# Metabolite levels in barley seed embryos from two genotypes after drought or heat during seed filling

Two malting barley genotypes were compared: the tall landrace HOR 2110 and the semi-dwarf breeding line HOR 4710. A week after flowering, their plants were kept under control conditions (22/18 °C, regular watering), drought (15% field capacity) or elevated temperature (28/25 °C) until harvest. Embryos from the dry, after-ripened seeds were profiled by gas chromatography–mass spectrometry. Stress on the mother plant during seed filling can alter seed reserves, dormancy and vigour.

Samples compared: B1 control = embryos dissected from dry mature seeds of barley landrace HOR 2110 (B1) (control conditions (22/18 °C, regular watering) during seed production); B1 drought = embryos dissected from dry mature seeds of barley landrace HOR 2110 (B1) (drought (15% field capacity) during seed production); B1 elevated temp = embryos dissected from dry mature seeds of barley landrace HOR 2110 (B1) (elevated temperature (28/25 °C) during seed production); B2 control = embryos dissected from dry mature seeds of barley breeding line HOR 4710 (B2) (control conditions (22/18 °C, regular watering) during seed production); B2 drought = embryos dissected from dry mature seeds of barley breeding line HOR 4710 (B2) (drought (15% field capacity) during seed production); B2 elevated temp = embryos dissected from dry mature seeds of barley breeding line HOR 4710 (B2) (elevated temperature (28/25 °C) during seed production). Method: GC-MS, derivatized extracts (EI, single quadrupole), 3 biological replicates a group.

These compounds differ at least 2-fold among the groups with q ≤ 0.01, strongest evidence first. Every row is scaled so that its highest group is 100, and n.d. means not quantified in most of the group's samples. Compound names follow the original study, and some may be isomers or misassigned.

compound	B1 control	B1 drought	B1 elevated temp	B2 control	B2 drought	B2 elevated temp
Proline	22	22	9	100	65	63
Glutamine	25	60	18	60	100	37
Ribose	29	19	25	60	38	100
2,4-Dihydroxybutanoic acid	41	97	43	22	100	36
Arginine	32	28	27	80	100	53
Histidine	21	32	22	79	100	25
Lysine	28	35	35	52	100	37
Erythronic acid	75	100	75	36	81	40
Aminoadipic acid	32	60	30	35	100	33
Glyceric acid	45	71	59	37	100	37
Fumaric acid	33	82	39	36	100	44

Most of the varying compounds peak in drought seeds of the breeding line, including glutamine, arginine, histidine, lysine, aminoadipic acid, glyceric acid and fumaric acid. Drought also raises 2,4-dihydroxybutanoic acid in both genotypes. Proline is consistently higher in the breeding line than in the landrace under every condition, though in the breeding line it is lower after drought or elevated temperature than under control.